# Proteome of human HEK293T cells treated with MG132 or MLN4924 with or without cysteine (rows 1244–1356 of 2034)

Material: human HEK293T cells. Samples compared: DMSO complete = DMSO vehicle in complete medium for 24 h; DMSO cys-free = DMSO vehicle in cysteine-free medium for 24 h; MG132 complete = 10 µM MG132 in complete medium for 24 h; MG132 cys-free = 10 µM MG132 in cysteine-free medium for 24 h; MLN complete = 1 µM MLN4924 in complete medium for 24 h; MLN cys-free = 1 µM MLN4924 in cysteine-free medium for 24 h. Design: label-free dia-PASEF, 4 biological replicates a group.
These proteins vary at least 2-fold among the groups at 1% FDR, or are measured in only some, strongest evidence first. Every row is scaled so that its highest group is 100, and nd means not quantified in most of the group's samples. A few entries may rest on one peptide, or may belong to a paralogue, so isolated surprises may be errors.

| gene | description | DMSO complete | DMSO cys-free | MG132 complete | MG132 cys-free | MLN complete | MLN cys-free |
| --- | --- | --- | --- | --- | --- | --- | --- |
| HMGN4 | High mobility group nucleosome-binding domain-containing protein 4 | 100 | 44 | 27 | 27 | 37 | 35 |
| RB1 | Retinoblastoma-associated protein | 59 | 60 | 50 | 65 | 100 | 91 |
| ARL1 | ADP-ribosylation factor-like protein 1 | 56 | 37 | 86 | 100 | 59 | 77 |
| WDR1 | WD repeat-containing protein 1 | 46 | 44 | 74 | 100 | 69 | 87 |
| ZNF589 | Zinc finger protein 589 | 86 | 100 | 50 | 31 | 44 | 53 |
| TM9SF4 | Transmembrane 9 superfamily member 4 | 32 | 40 | 78 | 100 | nd | nd |
| ZFP36L1 | mRNA decay activator protein ZFP36L1 | 40 | nd | 100 | 89 | 45 | 45 |
| TOMM6 | Mitochondrial import receptor subunit TOM6 homolog | 88 | 27 | 23 | 38 | 100 | 64 |
| NSDHL | Sterol-4-alpha-carboxylate 3-dehydrogenase, decarboxylating | 50 | 49 | 79 | 100 | 46 | 48 |
| TRIM9 | E3 ubiquitin-protein ligase TRIM9 | 100 | 87 | 52 | 40 | 83 | 81 |
| EIF3I | Eukaryotic translation initiation factor 3 subunit I | 46 | 41 | 73 | 100 | 65 | 57 |
| CCSAP | Centriole, cilia and spindle-associated protein | 42 | 51 | 90 | 100 | 98 | 83 |
| ING2 | Inhibitor of growth protein 2 | 84 | 63 | 56 | 45 | 100 | 71 |
| UNCX | Homeobox protein unc-4 homolog | 86 | 100 | 44 | 36 | 69 | 39 |
| FLNC | Filamin-C | 37 | 61 | 73 | 100 | 45 | 42 |
| RPS24 | Small ribosomal subunit protein eS24 | 60 | 38 | 56 | 100 | 50 | 48 |
| SERTAD1 | SERTA domain-containing protein 1 | nd | nd | 44 | 100 | 31 | nd |
| GATA6 | Transcription factor GATA-6 | 68 | 75 | 79 | 100 | 54 | 50 |
| EFTUD2 | 116 kDa U5 small nuclear ribonucleoprotein component | 44 | 39 | 73 | 100 | 44 | 54 |
| SHCBP1 | SHC SH2 domain-binding protein 1 | 38 | 49 | 83 | 81 | 100 | 84 |
| MAT2A | S-adenosylmethionine synthase isoform type-2 | 48 | 64 | 86 | 100 | 39 | 46 |
| RBM20 | RNA-binding protein 20 | 100 | 99 | 54 | 47 | 76 | 70 |
| GET4 | Golgi to ER traffic protein 4 homolog | 100 | 45 | 53 | 43 | 57 | 46 |
| MRPS35 | Small ribosomal subunit protein mS35 | 71 | 100 | 72 | 94 | 41 | 61 |
| PLPP6 | Polyisoprenoid diphosphate/phosphate phosphohydrolase PLPP6 | 100 | 87 | 30 | 49 | 78 | 79 |
| TMEM43 | Transmembrane protein 43 | 33 | 34 | 88 | 100 | 36 | 82 |
| KRTCAP2 | Dolichyl-diphosphooligosaccharide--protein glycosyltransferase subunit KCP2 | nd | nd | 28 | 100 | nd | nd |
| LARP1B | La-related protein 1B | 100 | 34 | 85 | 65 | 69 | 65 |
| FOXC1 | Forkhead box protein C1 | 57 | 97 | 90 | 100 | 49 | 45 |
| SPATA2 | Spermatogenesis-associated protein 2 | 54 | 55 | 41 | 33 | 80 | 100 |
| HCLS1 | Hematopoietic lineage cell-specific protein | 100 | 77 | 47 | 43 | 73 | 74 |
| ETFB | Electron transfer flavoprotein subunit beta | 73 | 98 | 84 | 100 | 44 | 61 |
| PHKG2 | Phosphorylase b kinase gamma catalytic chain, liver/testis isoform | 54 | 40 | 78 | 100 | 37 | 49 |
| SLC25A5 | ADP/ATP translocase 2 | 36 | 41 | 72 | 100 | 38 | 60 |
| NUCB1 | Nucleobindin-1 | 77 | 100 | 52 | 75 | 44 | 62 |
| AURKAIP1 | Small ribosomal subunit protein mS38 | 58 | 85 | 69 | 100 | 47 | 54 |
| TXNDC12 | Thioredoxin domain-containing protein 12 | 100 | 80 | 64 | 50 | 82 | 75 |
| SNX18 | Sorting nexin-18 | 85 | 100 | 45 | 50 | 70 | 65 |
| UCHL5 | Ubiquitin carboxyl-terminal hydrolase isozyme L5 | 54 | 51 | 76 | 100 | 42 | 58 |
| AAR2 | Protein AAR2 homolog | 29 | 47 | 71 | 100 | 56 | 68 |
| CEP164 | Centrosomal protein of 164 kDa | 45 | 60 | 100 | 81 | 51 | 59 |
| LAMB2 | Laminin subunit beta-2 | 59 | 70 | 100 | 66 | 38 | 35 |
| ZHX3 | Zinc fingers and homeoboxes protein 3 | 100 | 91 | 51 | 48 | 61 | 65 |
| CPVL | Probable serine carboxypeptidase CPVL | 50 | 55 | 71 | 100 | 36 | 71 |
| TSPYL2 | Testis-specific Y-encoded-like protein 2 | 46 | 43 | 89 | 90 | 100 | 91 |
| CORO1A | Coronin-1A | 68 | 65 | 48 | 54 | 100 | 88 |
| FGD1 | FYVE, RhoGEF and PH domain-containing protein 1 | 84 | 100 | 46 | 43 | 100 | 83 |
| DNAJC12 | DnaJ homolog subfamily C member 12 | 63 | 86 | 61 | 47 | 95 | 100 |
| ITPRID2 | Protein ITPRID2 | 100 | 96 | 68 | 49 | 82 | 98 |
| ZNF581 | Zinc finger protein 581 | 69 | 42 | 100 | 69 | 64 | 54 |
| BZW1 | eIF5-mimic protein 2 | 42 | 35 | 63 | 100 | 49 | 64 |
| SKP1 | S-phase kinase-associated protein 1 | 74 | 64 | 60 | 48 | 100 | 95 |
| WIPF3 | WAS/WASL-interacting protein family member 3 | 100 | 80 | 57 | 42 | 58 | 68 |
| CLUH | Clustered mitochondria protein homolog | 55 | 50 | 76 | 100 | 46 | 50 |
| DDX11L8 | Putative ATP-dependent DNA helicase DDX11-like protein 8 | 64 | 52 | 100 | 100 | 66 | 48 |
| CARMIL1 | F-actin-uncapping protein LRRC16A | 82 | 100 | 56 | 49 | 78 | 84 |
| PSMD11 | 26S proteasome non-ATPase regulatory subunit 11 | 46 | 46 | 73 | 100 | 46 | 58 |
| UQCC6 | Ubiquinol-cytochrome c reductase complex assembly factor 6 | 100 | nd | 33 | 34 | 69 | 75 |
| ARSA | Arylsulfatase A | 100 | 80 | 39 | 49 | 66 | 64 |
| ZNF398 | Zinc finger protein 398 | nd | 36 | 100 | 95 | 43 | 55 |
| SLC25A3 | Solute carrier family 25 member 3 | 35 | 28 | 61 | 100 | 25 | 56 |
| PTPN23 | Tyrosine-protein phosphatase non-receptor type 23 | 85 | 64 | 60 | 42 | 100 | 85 |
| RAB1B | Ras-related protein Rab-1B | 41 | 36 | 54 | 100 | 52 | 74 |
| SP8 | Transcription factor Sp8 | 100 | 68 | 35 | 55 | 73 | 69 |
| PPP1R7 | Protein phosphatase 1 regulatory subunit 7 | 56 | 59 | 79 | 100 | 48 | 65 |
| ANKRD27 | Ankyrin repeat domain-containing protein 27 | 93 | 74 | 45 | 46 | 87 | 100 |
| MAML2 | Mastermind-like protein 2 | 88 | 100 | 47 | 33 | 85 | 69 |
| USP6NL | USP6 N-terminal-like protein | 81 | 100 | 52 | 49 | 87 | 72 |
| GLT8D1 | Glycosyltransferase 8 domain-containing protein 1 | 31 | 30 | 71 | 100 | 52 | 64 |
| RNF213 | E3 ubiquitin-protein ligase RNF213 | 78 | 100 | 51 | 42 | 50 | 48 |
| FZD6 | Frizzled-6 | 100 | 100 | 66 | 97 | 34 | 63 |
| KTI12 | Protein KTI12 homolog | 100 | 67 | 81 | 55 | 70 | 49 |
| ZIC5 | Zinc finger protein ZIC 5 | 100 | 79 | 56 | 38 | 89 | 73 |
| ATXN7L3B | Ataxin-7-like protein 3B | 92 | 100 | 60 | 49 | 67 | 71 |
| BRAP | BRCA1-associated protein | 55 | 66 | 96 | 100 | 56 | 48 |
| MRPL32 | Large ribosomal subunit protein bL32m | 100 | 86 | 56 | 49 | 67 | 63 |
| DDX56 | Probable ATP-dependent RNA helicase DDX56 | 57 | 47 | 78 | 100 | 69 | 55 |
| BET1 | BET1 homolog | 34 | 44 | 63 | 100 | 79 | 91 |
| NDUFA3 | NADH dehydrogenase [ubiquinone] 1 alpha subcomplex subunit 3 | 100 | 79 | 41 | 42 | 45 | 46 |
| POLR3C | DNA-directed RNA polymerase III subunit RPC3 | 45 | 42 | 85 | 100 | 38 | 43 |
| SF3B6 | Splicing factor 3B subunit 6 | 48 | 44 | 83 | 100 | 56 | 61 |
| COPS3 | COP9 signalosome complex subunit 3 | 57 | 72 | 91 | 100 | 42 | 50 |
| ANK3 | Ankyrin-3 | 84 | 100 | 47 | 46 | 72 | 76 |
| PTER | N-acetyltaurine hydrolase | 61 | 100 | 72 | 61 | 39 | 53 |
| ZNF346 | Zinc finger protein 346 | 100 | 77 | 59 | 49 | 84 | 80 |
| PSMB1 | Proteasome subunit beta type-1 | 49 | 48 | 69 | 100 | 53 | 62 |
| CCT3 | T-complex protein 1 subunit gamma | 49 | 42 | 71 | 100 | 43 | 53 |
| BRPF1 | Peregrin | 67 | 71 | 73 | 70 | 100 | 42 |
| DYNLL1 | Dynein light chain 1, cytoplasmic | 43 | 35 | 74 | 100 | 49 | 63 |
| INPPL1 | Phosphatidylinositol 3,4,5-trisphosphate 5-phosphatase 2 | 98 | 100 | 55 | 46 | 87 | 90 |
| PHB2 | Prohibitin-2 | 52 | 64 | 87 | 100 | 29 | 61 |
| ASPM | Abnormal spindle-like microcephaly-associated protein | 53 | 46 | 100 | 70 | 77 | 56 |
| MRPL49 | Large ribosomal subunit protein mL49 | 88 | 100 | 64 | 56 | 48 | 62 |
| KDM3A | Lysine-specific demethylase 3A | 66 | 39 | 69 | 55 | 100 | 53 |
| DNLZ | DNL-type zinc finger protein | 100 | 72 | 50 | 44 | 61 | 46 |
| STXBP3 | Syntaxin-binding protein 3 | 42 | 43 | 75 | 100 | 87 | 80 |
| POLR3G | DNA-directed RNA polymerase III subunit RPC7 | 100 | 77 | 65 | 46 | 85 | 77 |
| VAMP7 | Vesicle-associated membrane protein 7 | 42 | 40 | 89 | 100 | 54 | 64 |
| COMMD2 | COMM domain-containing protein 2 | 48 | 37 | 80 | 100 | 50 | 71 |
| DCAF13 | DDB1- and CUL4-associated factor 13 | 44 | 42 | 80 | 100 | 74 | 47 |
| CPSF1 | Cleavage and polyadenylation specificity factor subunit 1 | 39 | 40 | 66 | 100 | 71 | 71 |
| MAGOH | Protein mago nashi homolog | 52 | 34 | 76 | 100 | 53 | 72 |
| PPP6R2 | Serine/threonine-protein phosphatase 6 regulatory subunit 2 | 76 | 100 | 51 | 44 | 58 | 65 |
| PPIC | Peptidyl-prolyl cis-trans isomerase C | 71 | 32 | 83 | 100 | 55 | 92 |
| RRAGA/RRAGB | Ras-related GTP-binding protein A | nd | 39 | 85 | 100 | 55 | 51 |
| CCDC181 | Coiled-coil domain-containing protein 181 | 52 | 49 | 100 | 63 | 36 | 44 |
| TUBGCP2 | Gamma-tubulin complex component 2 | 62 | 46 | 92 | 84 | 100 | 88 |
| PDLIM3 | PDZ and LIM domain protein 3 | 100 | 78 | 58 | 47 | 74 | 66 |
| NUP37 | Nucleoporin Nup37 | 52 | 51 | 90 | 100 | 45 | 47 |
| LRP10 | Low-density lipoprotein receptor-related protein 10 | nd | nd | 100 | 81 | 38 | 30 |
| SOS1 | Son of sevenless homolog 1 | 91 | 100 | 58 | 49 | 93 | 90 |
| EDRF1 | Erythroid differentiation-related factor 1 | 53 | 47 | 100 | 88 | 70 | 57 |
| CIAO2A | Cytosolic iron-sulfur assembly component 2A | 49 | 46 | 78 | 100 | 27 | 52 |